# Protein profiles of FACS-sorted rod and cone photoreceptors compared with dissociated whole mouse retina

Retinas from adult mice were dissociated by trituration. Cone photoreceptors, labelled with eGFP under a cone-specific transgene, and rod photoreceptors were then separated by fluorescence-activated cell sorting, and the unsorted dissociated retina served as the reference. Rods make up nearly all photoreceptors in the mouse retina, and cones only a few percent, so whole-retina proteomes mostly reflect rods. Sorting strips most of the outer segments, so the sorted material consists mainly of cell bodies.

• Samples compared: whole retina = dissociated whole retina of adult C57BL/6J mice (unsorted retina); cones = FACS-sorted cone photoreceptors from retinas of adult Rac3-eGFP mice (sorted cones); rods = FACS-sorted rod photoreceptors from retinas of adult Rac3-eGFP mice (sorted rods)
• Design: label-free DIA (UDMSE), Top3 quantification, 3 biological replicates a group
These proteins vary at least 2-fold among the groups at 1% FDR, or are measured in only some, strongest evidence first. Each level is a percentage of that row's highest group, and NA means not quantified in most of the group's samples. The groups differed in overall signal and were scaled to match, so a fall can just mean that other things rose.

| Symbol | Protein id | whole retina | cones | rods |
| --- | --- | --- | --- | --- |
| Gnat2 | P50149 | 26 | 100 | 1 |
| Gnb3 | Q61011 | 10 | 100 | 4 |
| Pfkm | P47857 | 62 | 100 | 4 |
| Eno2 | P17183 | 7 | 100 | 35 |
| Gnai2 | P08752 | 100 | 3 | 8 |
| Crmp1 | P97427 | 100 | 94 | 7 |
| Tubb4b | P68372 | 4 | 86 | 100 |
| Hsph1 | Q61699 | NA | 100 | 5 |
| Hnrnpa0 | Q9CX86 | 6 | 28 | 100 |
| Vim | P20152 | 100 | 7 | 15 |
| Gnao1 | P18872 | 100 | 47 | 12 |
| Rlbp1 | Q9Z275 | 100 | 9 | 17 |
| Hk3 | Q3TRM8 | 5 | 21 | 100 |
| Ndufs3 | Q9DCT2 | 100 | 97 | 13 |
| Ptma | P26350 | 100 | NA | 8 |
| Rab2a | P53994 | 100 | 29 | 14 |
| Cisd1 | Q91WS0 | 100 | 50 | 14 |
| Pebp1 | P70296 | 8 | 40 | 100 |
| Ndufb11 | O09111 | 100 | 77 | 12 |
| Arr3 | Q9EQP6 | 12 | 100 | NA |
| Atp5mf | P56135 | 100 | 42 | 12 |
| Vdac3 | Q60931 | 100 | 68 | 13 |
| Impdh1 | P50096 | 18 | 96 | 100 |
| Fam169a | Q5XG69 | 18 | 53 | 100 |
| Pdhb | Q9D051 | NA | 100 | 12 |
| Agpat3 | Q9D517 | 100 | 16 | 98 |
| Srsf1 | Q6PDM2 | 8 | 28 | 100 |
| Gnb1 | P62874 | 16 | 11 | 100 |
| Pdc | Q9QW08 | 14 | 10 | 100 |
| Hnrnpf | Q9Z2X1 | 13 | 46 | 100 |
| Phb2 | O35129 | 100 | 24 | 14 |
| Srsf3 | P84104 | 15 | 73 | 100 |
| Mxra7 | Q9CZH7 | 100 | 18 | 18 |
| Tmed9 | Q99KF1 | 100 | 31 | 15 |
| Pde6c | Q91ZQ1 | 15 | 100 | NA |
| Ctbp2 | P56546 | 18 | 100 | 90 |
| Dpysl4 | O35098 | 100 | 78 | 14 |
| Tra2b | P62996 | 9 | 36 | 100 |
| Set | Q9EQU5 | 8 | 43 | 100 |
| Ndufa6 | Q9CQZ5 | 100 | 60 | 19 |
| Rack1 | P68040 | 15 | 100 | 49 |
| Rdh12 | Q8BYK4 | 100 | 20 | 81 |
| Ap2b1 | Q9DBG3 | 100 | 25 | 12 |
| Ppa1 | Q9D819 | 14 | 72 | 100 |
| Lgalsl | Q8VED9 | 13 | 100 | 77 |
| Arrb1 | Q8BWG8 | 16 | 100 | 10 |
| H1-2 | P15864 | 13 | 20 | 100 |
| Slc12a5 | Q91V14 | 100 | 18 | NA |
| Cct5 | P80316 | 18 | 100 | 81 |
| Ilf3 | Q9Z1X4 | 100 | 19 | 24 |
| Gnat1 | P20612 | 94 | 20 | 100 |
| Rbmx | Q9WV02 | 15 | 100 | 95 |
| Grk1 | Q9WVL4 | 22 | 100 | 18 |
| Me1 | P06801 | 24 | 96 | 100 |
| Ndufa10 | Q99LC3 | 55 | 100 | 19 |
| Atp5pb | Q9CQQ7 | 100 | 59 | 19 |
| Adh5 | P28474 | 25 | 100 | 66 |
| Msi2 | Q920Q6 | 18 | 53 | 100 |
| Ybx1 | P62960 | 21 | 100 | 84 |
| Hk1 | P17710 | 100 | 23 | 16 |
| Lin7c | O88952 | NA | 100 | 19 |
| Slc25a12 | Q8BH59 | 100 | 47 | 22 |
| Hsp90ab1 | P11499 | 87 | 100 | 24 |
| Park7 | Q99LX0 | 21 | 96 | 100 |
| Hba | P01942 | 83 | 20 | 100 |
| Gls | D3Z7P3 | 53 | 100 | 22 |
| Atp5mk | Q78IK2 | 100 | 53 | 14 |
| Hacd3 | Q8K2C9 | 100 | 21 | 45 |
| Ndufb8 | Q9D6J5 | 100 | 80 | 13 |
| Slc25a22 | Q9D6M3 | 100 | 17 | NA |
| Pcbp4 | P57724 | 22 | 62 | 100 |
| Hnrnpdl | Q9Z130 | 15 | 62 | 100 |
| Tpi1 | P17751 | 22 | 61 | 100 |
| Arglu1 | Q3UL36 | 100 | 22 | NA |
| Crx | O54751 | 23 | 47 | 100 |
| Rps8 | P62242 | 100 | 33 | 19 |
| Srsf2 | Q62093 | 15 | 100 | 91 |
| Glul | P15105 | 100 | 26 | 71 |
| Hnrnpul1 | Q8VDM6 | 16 | 100 | 61 |
| Hmgb2 | P30681 | 58 | 25 | 100 |
| Ndufa13 | Q9ERS2 | 88 | 100 | 26 |
| Ckmt1 | P30275 | 29 | 100 | 27 |
| Prkar2a | P12367 | 20 | 75 | 100 |
| Rab1b | Q9D1G1 | 100 | 48 | 20 |
| H1-0 | P10922 | 17 | 100 | 74 |
| Psmb1 | O09061 | 18 | 69 | 100 |
| Ndufs1 | Q91VD9 | 44 | 100 | 27 |
| Fam162a | Q9D6U8 | 100 | 20 | NA |
| Ndufb4 | Q9CQC7 | 100 | 70 | 24 |
| Mdh1 | P14152 | 20 | 75 | 100 |
| Prph2 | P15499 | 100 | 24 | 30 |
| Slc2a1 | P17809 | 100 | 23 | 69 |
| Cox6c | Q9CPQ1 | 100 | 76 | 28 |
| Rom1 | P32958 | 100 | 22 | 29 |
| Hspa4l | P48722 | 31 | 100 | 95 |
| Rps4x | P62702 | 100 | 82 | 22 |
| Nudt21 | Q9CQF3 | 25 | 43 | 100 |
| Cplx3 | Q8R1B5 | 22 | 100 | NA |
| Idh3g | P70404 | 100 | 65 | 23 |
| Uqcrc1 | Q9CZ13 | 36 | 100 | 30 |
| Arl3 | Q9WUL7 | 30 | 63 | 100 |
| Prdx3 | P20108 | 35 | 100 | 23 |
| Prmt1 | Q9JIF0 | 28 | 76 | 100 |
| Rpl5 | P47962 | 100 | 40 | 21 |
| Akr1b1 | P45376 | 21 | 100 | 34 |
| Idh3a | Q9D6R2 | 67 | 100 | 27 |
| Bub3 | Q9WVA3 | 28 | 62 | 100 |
| Cdipt | Q8VDP6 | 100 | 39 | 29 |
| Prxl2a | Q9CYH2 | 100 | 24 | 62 |
| Cplx4 | Q80WM3 | 32 | 28 | 100 |
| Cox7a2 | P48771 | NA | 100 | 26 |
| Guca1a | P43081 | 36 | 100 | 28 |
| Rpl19 | P84099 | 100 | 71 | 26 |
| Rpn2 | Q9DBG6 | 100 | 62 | 26 |
| Impa1 | O55023 | 29 | 100 | 81 |
| Ndufa4 | Q62425 | 100 | 89 | 32 |
| Guk1 | Q64520 | 29 | 100 | 62 |
| Rtcb | Q99LF4 | 30 | 100 | 74 |
| Ahcy | P50247 | 35 | 86 | 100 |
| Ndufb10 | Q9DCS9 | 100 | 84 | 29 |
| Cds1 | P98191 | 100 | 27 | 51 |
| Cox4i1 | P19783 | 100 | 98 | 34 |
| Atp6v1b2 | P62814 | 27 | 100 | 93 |
| Hspa4 | Q61316 | 28 | 100 | 50 |
| Got1 | P05201 | 35 | 95 | 100 |
| Atp6v1a | P50516 | 33 | 100 | 98 |
| Snrnp70 | Q62376 | 100 | 32 | 31 |
| Dstn | Q9R0P5 | 28 | 50 | 100 |
| Cycs | P62897 | 100 | 40 | 24 |
| Cops4 | O88544 | 24 | 100 | 72 |
| Cs | Q9CZU6 | 100 | 48 | 33 |
| Hnrnph2 | P70333 | 27 | 100 | 84 |
| Sae1 | Q9R1T2 | 25 | 97 | 100 |
| Hmgb3 | O54879 | 37 | 28 | 100 |
| Dcps | Q9DAR7 | 26 | 56 | 100 |
| Psmd3 | P14685 | 100 | 26 | NA |
| Aldh1a1 | P24549 | 100 | NA | 25 |
| Sucla2 | Q9Z2I9 | 32 | 100 | 25 |
| Srsf7 | Q8BL97 | 24 | 76 | 100 |
| Hnrnph1 | O35737 | 31 | 71 | 100 |
| Gstp1 | P19157 | 26 | 69 | 100 |
| Esrrb | Q61539 | 100 | NA | 39 |
| Prdx2 | Q61171 | 35 | 100 | 75 |
| Ddx39a | Q8VDW0 | 26 | NA | 100 |
| Dazap1 | Q9JII5 | NA | 33 | 100 |
| Pygm | Q9WUB3 | 35 | 100 | NA |
| Prdx6 | O08709 | 100 | 32 | 31 |
| Dad1 | P61804 | 100 | 32 | NA |
| Hsp90b1 | P08113 | 100 | 60 | 33 |
| Rps3a | P97351 | 100 | 57 | 28 |
| Pacsin1 | Q61644 | 66 | 100 | 29 |
| Rhoa | Q9QUI0 | 31 | 100 | 96 |
| Tkt | P40142 | 65 | 38 | 100 |
| Uqcrfs1 | Q9CR68 | 100 | 31 | NA |
| Mpp4 | Q6P7F1 | 44 | 33 | 100 |
| Copb1 | Q9JIF7 | 100 | 30 | NA |
| Psmd6 | Q99JI4 | 100 | 29 | NA |
| Slc25a4 | P48962 | 100 | 76 | 35 |
| Cyb5b | Q9CQX2 | 100 | 33 | 34 |
| Dynll2 | Q9D0M5 | 100 | 62 | 37 |
| Sf3b1 | Q99NB9 | 100 | 31 | 51 |
| Rbm8a | Q9CWZ3 | 42 | 35 | 100 |
| Cbr1 | P48758 | 39 | 100 | 46 |
| Ppp2r1a | Q76MZ3 | 40 | 83 | 100 |
| Rer1 | Q9CQU3 | 100 | 30 | NA |
| H1-1 | P43275 | 35 | 100 | 51 |
| Khsrp | Q3U0V1 | 39 | 78 | 100 |
| Map1b | P14873 | 39 | 100 | 42 |
| Pcbp1 | P60335 | 41 | 100 | 86 |
| Pfkp | Q9WUA3 | 77 | 35 | 100 |
| Sumo2 | P61957 | 100 | 35 | 53 |
| Rab11b | P46638 | 100 | 37 | 37 |
| Lmnb1 | P14733 | 32 | 54 | 100 |
| Dlat | Q8BMF4 | 100 | 64 | 37 |
| Epb41l2 | O70318 | 68 | 35 | 100 |
| Pacsin2 | Q9WVE8 | 100 | 31 | 84 |
| Cct2 | P80314 | 34 | 86 | 100 |
| Rab14 | Q91V41 | 100 | 40 | 46 |
| Eif4a3 | Q91VC3 | 37 | 75 | 100 |
| Prpf19 | Q99KP6 | 38 | 61 | 100 |
| Ssb | P32067 | 100 | 35 | 63 |
| Cct8 | P42932 | 43 | 100 | 84 |
| Dnm1 | P39053 | 96 | 100 | 41 |
| Rps19 | Q9CZX8 | 100 | 67 | 38 |
| Lsm4 | Q9QXA5 | 100 | 35 | 59 |
| Atp6v0d1 | P51863 | 39 | 100 | 59 |
| Cct4 | P80315 | 100 | 35 | 45 |
| Nono | Q99K48 | 43 | 75 | 100 |
| Aco2 | Q99KI0 | 75 | 100 | 40 |
| Atp6v1h | Q8BVE3 | 41 | 100 | 69 |
| Dpysl3 | Q62188 | 43 | 100 | 88 |
| Idh1 | O88844 | 47 | 40 | 100 |
| Snrpd3 | P62320 | 100 | 44 | 91 |
| Eno1 | P17182 | 42 | 64 | 100 |
| Hk2 | O08528 | 100 | 72 | 39 |
| St13 | Q99L47 | 76 | 100 | 40 |
| Rplp0 | P14869 | 76 | 100 | 45 |
| Pcbp2 | Q61990 | 39 | 78 | 100 |
| Snap91 | Q61548 | 100 | 43 | 50 |
| Rab3a | P63011 | 46 | 100 | 65 |
| Rps20 | P60867 | 100 | 72 | 43 |
| Hnrnpk | P61979 | 39 | 62 | 100 |
| Rpsa | P14206 | 88 | 100 | 42 |
| Ckb | Q04447 | 42 | 88 | 100 |
| Raly | Q64012 | 56 | 45 | 100 |
| Aldoa | P05064 | 42 | 85 | 100 |
| Gdi1 | P50396 | 100 | 75 | 48 |
| Ddx1 | Q91VR5 | 43 | 100 | 65 |
| Snrpa | Q62189 | 100 | 42 | 43 |
| Hnrnpc | Q9Z204 | 92 | 44 | 100 |
| Dgke | Q9R1C6 | 44 | NA | 100 |
| Actr1a | P61164 | NA | 100 | 44 |
| Purb | O35295 | 66 | 100 | 47 |
| Rpl12 | P35979 | 100 | 58 | 46 |
| Luc7l2 | Q7TNC4 | 44 | 100 | 85 |
| Rho | P15409 | 98 | 50 | 100 |
| Prpsap2 | Q8R574 | 100 | 44 | 50 |
| Rcvrn | P34057 | 46 | 67 | 100 |
| Snrnp40 | Q6PE01 | NA | 48 | 100 |
| Thyn1 | Q91YJ3 | 48 | 98 | 100 |
| Apex1 | P28352 | 57 | 48 | 100 |
| Crocc | Q8CJ40 | 100 | 69 | 47 |
| Sfpq | Q8VIJ6 | 49 | 68 | 100 |
| Slc25a5 | P51881 | 100 | 85 | 49 |
| Ppia | P17742 | 50 | 100 | 88 |

Cone phototransduction and synaptic proteins (cone transducin alpha Gnat2, Gnb3, cone arrestin Arr3 and complexin-3) peak in the cone fraction, and Arr3 and complexin-3 were not detected in rods. The rod transducin beta subunit Gnb1 and phosducin peak in the rod fraction, while the Müller glia proteins Rlbp1 and vimentin are highest in whole retina. Müller glia fragments that ensheath photoreceptors can carry over into both sorted fractions.